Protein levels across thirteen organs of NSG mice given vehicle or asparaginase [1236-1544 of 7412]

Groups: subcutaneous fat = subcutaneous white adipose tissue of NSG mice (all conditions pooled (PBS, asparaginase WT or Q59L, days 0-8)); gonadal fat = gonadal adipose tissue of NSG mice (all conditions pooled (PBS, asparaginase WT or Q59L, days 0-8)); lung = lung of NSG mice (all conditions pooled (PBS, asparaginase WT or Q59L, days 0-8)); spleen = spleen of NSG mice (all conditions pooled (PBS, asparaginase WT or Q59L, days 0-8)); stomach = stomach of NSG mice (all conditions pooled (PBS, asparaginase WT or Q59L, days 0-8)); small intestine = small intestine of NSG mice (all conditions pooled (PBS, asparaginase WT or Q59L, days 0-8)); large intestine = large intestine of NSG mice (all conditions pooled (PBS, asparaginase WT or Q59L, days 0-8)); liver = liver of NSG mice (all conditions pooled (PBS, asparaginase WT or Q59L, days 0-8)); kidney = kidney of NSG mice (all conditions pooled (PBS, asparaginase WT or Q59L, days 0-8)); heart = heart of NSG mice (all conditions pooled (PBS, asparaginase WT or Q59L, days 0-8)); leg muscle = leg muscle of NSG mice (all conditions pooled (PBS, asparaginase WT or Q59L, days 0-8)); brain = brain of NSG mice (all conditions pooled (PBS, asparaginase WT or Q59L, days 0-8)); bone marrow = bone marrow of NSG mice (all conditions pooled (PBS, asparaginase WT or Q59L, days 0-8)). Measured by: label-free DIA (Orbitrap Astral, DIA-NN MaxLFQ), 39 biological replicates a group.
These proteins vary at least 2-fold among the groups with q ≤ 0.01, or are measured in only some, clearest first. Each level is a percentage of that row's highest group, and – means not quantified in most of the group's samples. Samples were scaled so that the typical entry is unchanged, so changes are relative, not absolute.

Symbol,Accession,subcutaneous fat,gonadal fat,lung,spleen,stomach,small intestine,large intestine,liver,kidney,heart,leg muscle,brain,bone marrow
Sh3bgrl2,Q8BG73,9,8,11,16,38,24,87,30,36,8,7,100,7
Bche,Q03311,46,59,21,–,30,100,18,19,–,16,–,7,–
Entpd1,P55772,44,34,100,35,42,25,26,–,14,28,17,7,32
Retsat,Q64FW2,67,100,8,–,16,30,12,12,13,–,–,7,13
Coq5,Q9CXI0,18,19,7,7,18,23,19,16,31,100,42,18,8
Ndufaf3,Q9JKL4,14,14,7,7,19,–,15,22,26,100,31,27,9
Ak2,Q9WTP6,87,100,9,16,30,28,36,76,65,56,15,7,24
Aox1,O54754,81,100,21,–,7,–,–,95,–,18,22,8,–
Mif,P34884,22,22,29,13,42,7,37,35,62,100,88,74,13
Opcml,G5E8G3,7,–,–,–,–,–,–,–,–,–,–,100,–
Nckap1,P28660,15,16,38,21,27,22,26,11,17,7,–,100,13
Phyhip,Q8K0S0,–,–,–,–,7,–,–,–,–,–,–,100,–
Cnrip1,Q5M8N0,8,7,–,10,–,–,–,–,–,–,–,100,7
Fgb,Q8K0E8,76,55,100,56,22,12,7,37,57,64,32,11,46
Ugt2b36,Q3UEP4,–,–,–,–,–,7,–,100,–,–,–,–,–
Cyp2j5,O54749,–,–,–,–,16,23,7,46,100,–,–,14,–
Lgals9,O08573,36,26,31,74,85,21,35,100,15,21,15,7,65
Lgals2,Q9CQW5,–,–,–,–,100,58,6,–,–,–,–,–,–
Anxa4,P97429,56,53,100,43,81,77,70,35,32,23,40,7,58
Cnpy2,Q9QXT0,68,61,21,7,43,41,56,100,59,21,58,17,7
Apoa1,Q00623,99,96,92,18,14,17,7,56,46,100,36,15,34
Pdxk,Q8K183,48,47,16,7,14,10,14,39,47,21,16,100,8
Cars2,Q8BYM8,9,9,7,7,9,8,10,7,16,100,21,18,8
Cyp2c67,Q569X9,–,–,–,–,–,–,7,100,–,–,–,–,–
Kyat1,Q8BTY1,16,18,16,7,42,–,17,56,94,100,73,21,10
Gstm6,O35660,–,7,–,–,13,–,10,100,–,–,–,7,–
Ttyh3,Q6P5F7,–,–,14,8,–,–,7,–,–,–,–,100,9
Gnaq,P21279,43,53,78,23,32,17,21,7,17,14,9,100,12
Fgf1,P61148,13,25,50,9,7,–,10,16,35,100,13,32,–
C3,P01027,100,86,68,21,17,10,11,37,38,60,38,7,51
Rbm38,Q62176,–,–,–,32,7,–,7,–,–,100,57,7,35
Ehd3,Q9QXY6,13,19,42,26,16,15,10,70,71,7,14,100,15
Slc35a1,Q61420,10,8,11,11,24,18,100,12,11,–,–,7,8
Phospho1,Q8R2H9,7,7,10,8,8,–,7,–,–,46,100,36,22
Ncam2,O35136,–,–,–,–,7,7,12,–,–,–,–,100,–
Kgd4,Q9CQX8,13,12,9,7,16,10,18,15,57,100,35,27,7
Psmb9,P28076,100,70,74,33,22,78,41,26,18,22,21,7,30
Vat1,Q62465,36,30,100,37,36,22,28,7,8,8,7,28,40
Hspe1,Q64433,26,27,9,8,15,13,18,100,58,84,36,28,7
Gda,Q9R111,80,65,28,24,7,46,10,19,13,32,23,100,48
Ggct,Q9D7X8,19,17,7,8,21,15,7,19,61,100,42,36,7
Rbpms,Q9WVB0,44,60,53,17,39,17,32,43,48,100,14,–,7
Icam2,P35330,22,21,100,18,15,–,8,–,20,33,22,7,12
Q5EBG8,Q5EBG8,16,17,8,–,12,13,19,100,30,17,18,7,–
Vim,P20152,95,100,55,14,30,12,34,8,11,36,25,7,8
Psmb10,O35955,72,47,58,59,16,100,40,22,11,22,20,7,47
Dstn,Q9R0P5,15,16,31,22,100,39,96,13,13,18,7,19,23
F5,O88783,17,14,40,76,9,–,7,35,18,27,–,10,100
Nova1,Q9JKN6,18,11,22,7,–,–,7,7,7,10,7,100,–
Agr2,O88312,–,–,–,–,24,7,100,–,–,–,–,–,–
Aass,Q99K67,–,–,8,–,8,–,–,83,100,–,–,7,–
Ptbp2,Q91Z31,9,7,–,–,22,12,25,14,12,16,20,100,–
Dock2,Q8C3J5,14,12,25,80,10,14,7,16,–,–,–,9,100
Kank3,Q9Z1P7,61,57,100,21,9,14,9,15,23,48,27,10,7
Wdr7,Q920I9,16,12,14,14,12,7,10,13,13,40,–,100,11
Palm,Q9Z0P4,40,36,24,8,15,14,19,16,41,20,14,100,7
Hspa1b/Hspa1a,P17879,31,29,36,25,97,41,100,48,33,20,37,37,7
Kcna1,P16388,–,–,–,7,–,–,–,–,–,–,–,100,–
Rrbp1,Q99PL5,42,36,28,25,55,49,57,100,32,13,10,7,22
Ctsd,P18242,77,100,27,62,56,7,19,54,29,94,73,38,94
Oxr1,Q4KMM3,18,19,9,7,12,8,9,16,9,28,28,100,9
Dynll2,Q9D0M5,20,21,16,8,15,19,30,16,16,38,31,100,7
Cand1,Q6ZQ38,29,30,64,43,48,23,36,24,23,9,7,100,36
Ctbp1,O88712,16,15,17,20,15,12,19,7,12,19,24,100,21
Ptbp1,P17225,47,53,78,97,59,76,76,82,83,12,12,7,100
Wipi1,Q8R3E3,8,10,16,9,9,–,7,–,–,51,100,11,13
Nt5dc3,Q3UHB1,11,9,9,8,17,–,12,12,8,61,72,100,7
Atp6v0a4,Q920R6,–,–,–,–,7,–,–,–,100,–,–,–,–
Emilin2,Q8K482,100,61,17,17,30,–,12,–,7,49,58,16,32
Hspa2,P17156,25,30,30,15,100,63,67,9,7,19,23,62,11
Dglucy,Q8BH86,30,29,8,8,19,20,16,21,100,66,31,13,7
Hsd17b8,P50171,28,35,12,8,17,7,13,61,33,100,33,20,9
H1-4,P43274,33,38,100,16,33,11,35,21,13,23,7,20,8
Pmpcb,Q9CXT8,34,39,7,21,23,13,24,28,39,100,38,23,23
Cask,O70589,19,20,38,18,34,31,41,25,33,7,–,100,16
Slc8a1,P70414,–,7,12,21,15,–,19,–,24,65,–,100,21
Ap2a2,P17427,30,23,46,37,20,23,16,20,26,7,9,100,31
Rab27a,Q9ERI2,12,7,56,31,70,–,29,–,7,–,–,12,100
Sccpdh,Q8R127,19,23,26,14,20,17,10,7,12,100,27,45,14
Rras,P10833,53,76,100,21,87,34,58,8,10,18,9,11,7
Klk1,P15947,–,–,–,–,7,14,100,–,27,–,–,–,–
Mccc1,Q99MR8,78,90,17,10,55,14,17,39,89,100,21,12,7
Mycbp,Q9EQS3,44,52,36,7,42,43,59,73,100,74,53,21,14
Sntb1,Q99L88,79,100,41,12,43,10,8,32,7,10,58,13,10
Smc4,Q8CG47,–,7,9,74,12,20,11,–,–,–,–,–,100
Bid,P70444,18,20,12,31,7,16,11,23,100,–,–,12,49
Gstm7,Q80W21,8,11,12,8,17,–,11,34,13,100,–,32,7
Hmgb2,P30681,21,21,42,62,27,47,84,16,23,21,16,7,100
Apoh,Q01339,100,78,45,17,16,14,18,55,43,79,67,7,26
Gfm1,Q8K0D5,17,17,7,13,21,23,21,27,42,100,40,20,15
Elmo1,Q8BPU7,23,19,70,83,21,32,25,9,7,13,–,47,100
Ppm1k,Q8BXN7,31,31,12,12,27,9,11,52,24,100,15,26,7
C4b,P01029,100,63,37,26,13,13,7,36,20,39,35,8,28
Fdps,Q920E5,16,18,18,15,26,46,33,100,7,8,19,18,26
Iba57,Q8CAK1,13,14,7,18,16,–,13,21,17,100,17,23,18
Fcer1g,P20491,21,10,25,100,9,–,8,12,–,8,–,7,62
Abhd10,Q6PE15,18,17,8,7,18,23,16,11,19,100,14,40,8
Tmod4,Q9JLH8,–,–,–,–,–,–,–,–,–,7,100,–,–
Asb6,Q91ZU1,100,79,10,17,17,–,7,29,10,98,36,11,18
Dmxl2,Q8BPN8,8,9,7,7,11,–,8,11,12,64,39,100,7
Dock8,Q8C147,11,10,36,75,14,23,11,14,17,–,–,7,100
Snap47,Q8R570,10,12,15,7,14,10,11,30,21,14,–,100,8
Slc25a27,Q9D6D0,–,–,–,–,–,–,–,7,–,–,–,100,–
Synpo,Q8CC35,12,7,14,8,9,13,11,10,18,100,99,88,–
Pitpnm1,O35954,16,21,16,18,12,–,7,–,–,–,–,100,17
Ugt1a1,Q63886,–,–,–,–,7,68,25,100,–,–,–,–,–
Lxn,P70202,22,23,50,12,22,–,20,–,7,8,–,100,13
Pm20d1,Q8C165,14,12,11,–,8,18,14,100,94,19,–,7,–
Rcc2,Q8BK67,17,14,24,78,24,32,34,10,11,10,7,15,100
Mrpl50,Q8VDT9,30,26,7,9,35,45,48,63,49,100,50,37,17
Vnn1,Q9Z0K8,100,59,11,7,12,–,8,10,33,–,–,–,–
Rab27b,Q99P58,7,9,38,47,100,8,33,–,–,9,–,37,43
Pecam1,Q08481,35,36,100,17,15,9,13,12,14,28,18,7,10
Dmd,P11531,12,13,18,16,52,20,34,14,13,100,87,18,7
Retn,Q99P87,41,100,–,–,–,–,–,–,7,–,8,–,–
C7,D3YXF5,100,64,28,14,11,–,7,13,18,52,42,8,25
Mvp,Q9EQK5,40,41,37,17,41,59,100,54,18,46,37,7,13
Hspa12b,Q9CZJ2,45,39,100,12,20,10,12,7,10,47,18,18,9
Fga,E9PV24,79,60,100,81,21,13,7,64,57,70,37,14,59
Hmgcs1,Q8JZK9,37,52,13,12,47,47,53,100,76,13,7,42,14
Serpinf2,Q61247,100,66,44,23,13,12,10,33,38,49,29,7,38
Pomp,Q9CQT5,17,19,7,8,16,23,21,24,19,100,–,14,10
Stx1a,O35526,–,–,–,–,–,–,3,–,–,–,–,100,–
Hpcal1,P62748,24,20,61,9,28,16,37,8,27,9,7,100,10
Mtcl3,Q6NZL0,–,–,24,–,5,–,5,–,–,–,–,100,–
Lamp2,P17047,87,79,7,49,44,–,24,100,41,42,24,18,57
C1galt1c1,Q9JMG2,–,–,11,–,32,25,100,7,11,–,–,–,–
Pgm2l1,Q8CAA7,9,7,10,13,10,10,8,11,10,100,26,80,14
Cdh1,P09803,11,9,49,–,56,100,60,7,43,–,–,–,–
Adap1,E9PY16,10,10,7,15,11,24,14,–,18,48,–,100,18
Mylk2,Q8VCR8,–,–,–,–,–,–,–,–,–,–,100,–,8
Ugt2b35,Q8BJL9,–,–,–,–,8,–,7,100,–,–,–,–,–
Atat1,Q8K341,–,14,11,–,8,–,8,–,–,14,–,100,–
Cfh,P06909,100,75,57,26,15,–,11,49,58,63,36,8,28
Cbr4,Q91VT4,30,33,15,10,20,8,16,61,41,100,34,22,12
Stbd1,Q8C7E7,–,–,–,8,8,–,–,54,–,–,100,–,–
Ndrg3,Q9QYF9,16,12,11,17,13,39,19,8,22,–,8,100,13
Dclk2,Q6PGN3,–,–,–,–,9,–,8,–,–,–,–,100,–
Hspa4l,P48722,10,10,20,13,12,19,19,10,13,29,8,100,10
Hspa9,P38647,32,34,8,8,22,31,21,81,67,100,30,20,8
Naga,Q9QWR8,25,32,20,100,26,8,36,13,11,13,8,9,34
Rpl34,Q9D1R9,12,16,–,100,16,–,12,66,13,36,–,8,79
Prkab2,Q6PAM0,9,8,8,9,15,8,13,–,–,21,100,29,9
Dgat1,Q9Z2A7,92,100,10,–,10,22,8,–,–,–,–,8,12
Marcks,P26645,45,30,49,16,12,23,21,12,14,14,16,100,8
Lgi3,Q8K406,–,–,8,–,–,–,–,–,–,–,–,100,–
Itih4,A6X935,100,72,60,36,17,14,11,67,56,62,29,8,47
Glud1,P26443,21,21,18,11,19,20,19,100,40,27,12,44,8
Praf2,Q9JIG8,16,12,20,10,27,–,15,–,–,–,–,100,8
Dusp23,Q6NT99,11,9,8,9,11,–,10,9,–,15,100,8,8
Coq3,Q8BMS4,22,25,–,8,13,14,12,23,18,100,32,18,8
Acp5,Q05117,100,95,8,88,8,12,18,34,10,–,25,–,91
Vdac3,Q60931,24,20,15,27,33,8,22,21,13,100,95,78,24
Arsb,P50429,41,53,15,43,13,–,21,76,100,–,8,50,96
Smox,Q99K82,–,–,–,8,–,–,–,–,–,–,100,11,10
Serping1,P97290,100,65,63,21,19,12,17,42,41,56,46,8,33
Ptgfrn,Q9WV91,27,22,100,23,42,16,45,16,13,28,15,17,8
Dgkq,Q6P5E8,–,8,10,12,13,37,19,12,24,–,–,100,11
Nmes1,Q810Q5,–,–,–,–,11,–,100,–,–,–,–,–,8
Immt,Q8CAQ8,20,23,11,8,24,11,17,13,31,100,34,31,8
Sgce,O70258,72,100,33,16,45,22,39,–,–,18,–,8,8
Eppk1,Q8R0W0,25,20,49,10,74,81,91,45,8,20,100,32,8
AI182371,A2AS37,100,65,51,30,19,–,19,93,61,76,41,8,34
Itga5,P11688,32,24,20,30,100,46,78,39,10,29,33,8,22
Hras,Q61411,23,28,31,9,21,43,17,15,16,26,21,100,8
Numbl,O08919,15,13,10,–,10,–,8,–,–,–,–,100,–
Slc34a2,Q9DBP0,–,–,100,–,–,92,6,–,–,–,–,–,–
Iqsec1,Q8R0S2,11,13,22,14,12,8,10,9,11,10,–,100,13
Lgals4,Q8K419,–,–,–,–,8,19,100,–,–,–,–,–,–
Ppm1h,Q3UYC0,11,8,14,17,12,17,19,–,37,18,100,89,18
Plxna4,Q80UG2,10,10,18,22,8,10,10,–,–,8,–,100,14
Mep1b,Q61847,–,–,–,–,–,25,8,–,100,–,–,–,–
Sorbs3,Q9R1Z8,27,28,100,22,19,–,16,20,33,31,26,9,8
Pdcd5,P56812,36,35,19,8,29,17,36,53,41,71,100,40,9
Adpgk,Q8VDL4,22,20,10,32,13,–,8,11,–,–,–,12,100
Nqo1,Q64669,12,13,10,11,100,48,24,8,20,99,29,11,12
Rbp7,Q9EPC5,89,100,–,–,15,13,8,–,–,44,22,–,–
H1-2,P15864,36,45,67,20,34,100,54,15,12,24,8,14,10
Phb1,P67778,29,30,20,13,35,8,30,66,43,100,37,32,15
Prkca,P20444,15,15,37,35,19,26,23,–,8,19,38,100,21
Acss3,Q14DH7,90,100,17,11,8,–,8,27,39,–,23,13,13
Dpp4,P28843,89,97,96,39,8,34,12,100,62,16,22,8,8
Fcgrt,Q61559,100,67,32,26,20,50,21,49,46,15,–,8,22
Prodh,Q9WU79,22,22,13,8,14,20,13,70,100,19,–,26,13
Btbd17,Q9DB72,–,–,–,–,–,18,7,–,12,–,–,100,–
Itga7,Q61738,100,99,10,10,77,15,44,–,8,68,36,9,–
Ppp1r16a,Q923M0,–,–,8,–,–,–,8,–,–,100,–,26,–
Myl6,Q60605,31,27,34,12,93,28,100,22,36,13,13,8,11
Ugp2,Q91ZJ5,12,13,9,10,19,8,24,54,18,26,100,14,15
Il16,O54824,29,25,23,100,8,20,8,26,11,17,21,9,69
Cotl1,Q9CQI6,31,20,32,100,45,48,25,17,69,8,9,49,99
Pde1a,Q61481,–,12,–,–,12,–,8,–,17,19,–,100,–
Hsd17b10,O08756,19,29,10,10,41,8,15,55,28,100,22,13,9
Ap3m2,Q8R2R9,16,15,17,18,11,–,8,–,–,–,–,100,13
Casp1,P29452,24,22,16,38,11,100,58,8,–,–,–,9,31
Dpt,Q9QZZ6,100,52,18,–,31,8,27,–,–,31,95,–,–
Cp,Q61147,100,67,47,27,11,14,11,19,30,54,39,8,28
Ptk7,Q8BKG3,8,16,100,55,29,20,38,–,14,–,–,17,18
Mmut,P16332,59,58,15,9,51,12,26,52,64,100,20,17,8
Stom,P54116,40,32,66,100,20,10,14,9,9,37,8,9,97
Rnf181,Q9CY62,21,25,16,10,21,20,21,29,100,18,22,12,8
Lgmn,O89017,43,34,14,48,10,22,20,74,100,–,–,8,40
Ngef,Q8CHT1,–,–,8,–,10,14,14,18,20,–,–,100,–
Fkbp11,Q9D1M7,14,10,25,10,100,23,21,39,8,–,–,–,18
Wdr54,Q9R0D8,9,8,13,–,10,–,12,–,9,–,–,100,–
Ano3,A2AHL1,100,73,–,–,–,–,–,–,–,–,–,8,48
Lyrm9,Q3UN90,13,11,–,–,14,–,8,–,11,100,22,29,–
Vtn,P29788,90,58,100,28,18,16,12,69,57,82,39,8,29
Dcxr,Q91X52,22,33,41,25,19,–,25,99,100,8,8,9,18
Pltp,P55065,64,52,100,9,25,11,15,8,11,–,14,20,11
Aldh18a1,Q9Z110,14,12,14,72,46,100,65,–,8,9,–,38,69
Scamp1,Q8K021,12,10,15,15,23,9,22,9,9,8,–,100,9
Taco1,Q8K0Z7,14,15,8,13,22,16,15,33,29,100,48,18,13
Nudt8,Q9CR24,16,24,14,8,20,21,11,49,61,100,23,14,9
Dnajc5,P60904,12,10,17,9,11,8,9,–,9,11,–,100,8
Olfml3,Q8BK62,41,20,100,23,22,–,18,–,–,18,19,13,8
Slc3a1,Q91WV7,–,–,–,–,–,24,–,5,100,–,–,–,–
Ahcyl1,Q80SW1,13,15,11,11,9,–,11,8,17,9,–,100,10
Mapre2,Q8R001,18,19,26,18,28,22,30,8,43,56,19,100,17
Impact,O55091,24,33,15,15,15,12,12,8,10,14,17,100,9
Nudt3,Q9JI46,25,20,24,18,19,–,20,8,12,59,45,100,21
Nadk2,Q8C5H8,11,10,10,11,10,8,11,100,61,51,14,32,12
Ctsg,P28293,–,–,8,12,–,–,–,–,–,–,–,–,100
Eml1,Q05BC3,12,14,39,18,79,20,53,–,9,58,100,29,8
Napsa,O09043,–,8,19,36,–,–,–,16,100,–,–,–,24
Sfxn1,Q99JR1,70,92,27,38,34,18,30,57,100,8,–,52,33
Azgp1,Q64726,100,67,51,20,16,28,12,60,48,71,41,8,32
Ube2l3,P68037,37,38,32,37,34,8,41,40,27,59,100,35,45
Acadsb,Q9DBL1,44,53,26,9,100,13,14,41,47,90,31,20,8
Slmap,Q3URD3,13,13,18,15,100,36,64,12,9,47,20,10,8
Elavl4,Q61701,–,–,–,–,–,–,8,–,–,–,–,100,–
Rfc5,Q9D0F6,11,8,17,75,16,83,21,–,–,–,–,9,100
Pigr,O70570,–,–,8,–,–,61,100,65,18,–,–,–,–
Cbs,Q91WT9,–,–,–,–,8,–,66,100,95,–,–,23,–
Pzp,Q61838,100,66,59,22,11,11,8,45,49,71,37,12,44
Pnma8b,G3X9N3,–,–,–,–,8,–,13,–,–,–,–,100,–
Art3,Q8R2G4,90,100,8,–,22,–,12,–,–,67,36,–,–
Xkr6,E9Q6C8,–,–,–,–,–,–,100,–,–,–,–,8,–
Hkdc1,Q91W97,–,9,12,–,20,81,16,–,8,74,36,100,23
Sptbn1,Q62261,42,42,92,18,27,29,33,9,42,31,8,100,16
Pyroxd2,Q3U4I7,16,36,–,12,–,27,16,23,100,17,–,8,11
Gss,P51855,13,16,16,13,22,14,41,45,100,19,12,13,8
Psd4,Q8BLR5,100,–,59,77,30,30,30,–,46,–,–,8,61
Calb1,P12658,–,–,–,–,–,–,8,–,100,–,–,21,–
Abr,Q5SSL4,9,9,24,32,21,29,28,20,10,8,–,100,26
Habp4,Q9JKS5,22,17,13,–,10,–,8,37,28,22,–,100,–
Epdr1,Q99M71,10,–,–,14,–,8,12,13,11,32,60,100,14
Slc1a5,P51912,100,91,12,22,14,8,14,–,–,–,–,–,18
Stard5,Q9EPQ7,19,23,14,19,26,17,28,100,51,–,–,8,10
Smpd3,Q9JJY3,32,27,8,–,50,43,59,–,–,–,–,100,–
Pdpr,Q7TSQ8,12,12,11,8,15,12,18,–,10,66,100,23,9
Ddx39a,Q8VDW0,12,11,18,90,26,46,30,27,20,10,13,8,100
Gfer,P56213,35,33,18,12,18,31,36,80,100,72,30,54,8
Ap1s1,P61967,37,45,8,48,100,51,64,30,64,–,–,70,55
Fuca1,Q99LJ1,22,22,18,17,33,63,100,11,47,8,12,12,20
Lmcd1,Q8VEE1,23,20,25,60,18,19,10,–,18,64,100,8,21
Tnc,Q80YX1,–,–,9,15,92,34,100,13,8,–,–,25,20
Tmod3,Q9JHJ0,65,63,71,14,43,70,56,56,100,43,25,8,15
Fdx2,Q9CPW2,20,24,–,–,11,17,8,44,65,100,19,26,–
Fgg,Q8VCM7,85,67,100,67,25,11,8,44,49,66,48,15,54
Serpind1,P49182,100,62,58,30,33,15,19,43,38,56,44,8,34
Ank1,Q02357,27,27,78,100,11,11,8,19,27,32,26,39,94
Naxe,Q8K4Z3,30,39,37,15,30,8,24,24,21,100,43,33,16
Fitm1,Q91V79,–,–,–,–,–,–,–,–,–,14,100,–,8
Bpgm,P15327,40,51,100,59,11,9,8,29,50,99,79,24,76
Asph,Q8BSY0,76,100,33,42,42,25,32,26,16,21,14,9,34
Mpdu1,Q9R0Q9,80,100,14,36,63,27,44,49,35,–,9,50,29
Cnn2,Q08093,16,13,100,77,32,19,19,9,20,12,9,–,69
Acaca,Q5SWU9,100,95,28,12,18,14,11,27,9,9,11,15,17
Sephs2,P97364,21,24,9,9,14,33,21,100,69,12,20,10,12
Pdzk1,Q9JIL4,–,–,–,–,–,9,–,14,100,–,–,–,–
Prxl2b,Q9DB60,63,52,9,46,16,21,12,36,23,50,100,52,31
Esam,Q925F2,29,26,100,10,12,–,9,50,44,25,–,9,9
Dag1,Q62165,59,55,53,18,39,17,41,23,30,100,64,23,9
Slc12a2,P55012,11,10,32,26,74,58,100,11,17,11,28,63,9
Rsu1,Q01730,42,45,100,42,63,33,54,13,26,35,19,9,39
Dmac2l,Q9CRA7,15,19,15,12,27,–,20,21,33,100,24,57,9
Rpl18a,P62717,9,13,9,72,18,–,13,22,9,25,21,21,100
Myo1g,Q5SUA5,16,13,34,100,9,–,9,–,–,–,–,–,94
F2,P19221,100,74,96,28,19,15,15,40,30,81,44,9,37
Vgf,Q0VGU4,–,–,–,–,9,9,20,–,–,–,–,100,–
Cd44,P15379,18,11,56,78,38,–,46,13,–,9,10,13,100
Tgfb1,P04202,–,9,39,100,–,–,–,14,–,16,–,–,84
Tjap1,Q9DCD5,13,10,11,9,10,13,9,12,20,25,100,–,–
Stat1,P42225,47,46,62,100,32,79,45,27,17,9,9,13,65
Avil,O88398,29,15,10,9,100,19,26,–,–,16,–,–,–
Phf12,Q5SPL2,–,–,50,9,–,8,12,–,100,–,–,–,–
Rpl35,Q6ZWV7,27,33,13,82,57,9,47,59,22,27,16,24,100
Myo1d,Q5SYD0,22,28,100,38,55,54,69,21,27,9,14,47,27
Mcm4,P49717,–,9,13,78,18,33,30,11,9,–,–,–,100
Flnb,Q80X90,38,39,54,24,55,67,100,37,78,30,20,9,25
Smc2,Q8CG48,9,10,11,68,12,25,13,–,9,–,–,–,100
Ppp2r5e,Q61151,13,10,45,25,28,–,28,10,11,9,–,100,18
Srxn1,Q9D975,17,18,9,18,15,100,24,51,21,23,17,24,18
Gpt,Q8QZR5,83,90,14,–,38,49,14,100,15,72,67,12,9
Lgalsl,Q8VED9,11,9,10,12,13,–,9,22,13,24,45,100,13
Chm,Q9QXG2,13,16,9,11,11,10,10,14,12,100,32,28,12
Treml1,Q8K558,9,10,38,100,–,–,–,9,13,18,–,–,79
Mapre3,Q6PER3,10,–,15,9,12,–,12,–,12,–,39,100,–
Syk,P48025,16,11,24,100,10,17,15,9,–,11,–,–,81
Adss2,P46664,24,29,57,63,60,59,57,36,59,9,11,78,100
Fkbp3,Q62446,13,13,9,11,11,16,14,22,24,60,100,19,16
Psmb6,Q60692,61,89,54,24,61,9,70,100,54,97,91,78,32
Lrp2,A2ARV4,–,7,4,–,–,–,–,–,100,–,–,–,–
Phykpl,Q8R1K4,16,19,14,9,9,13,11,14,13,20,100,9,12
Rap1b,Q99JI6,34,32,100,43,44,9,32,12,22,17,10,36,41
Akr1a1,Q9JII6,14,15,10,15,15,11,12,32,100,9,9,11,16
Pdlim4,P70271,20,16,15,23,67,28,100,10,9,99,17,12,10
Acsl5,Q8JZR0,14,12,94,33,27,100,16,86,9,–,–,15,29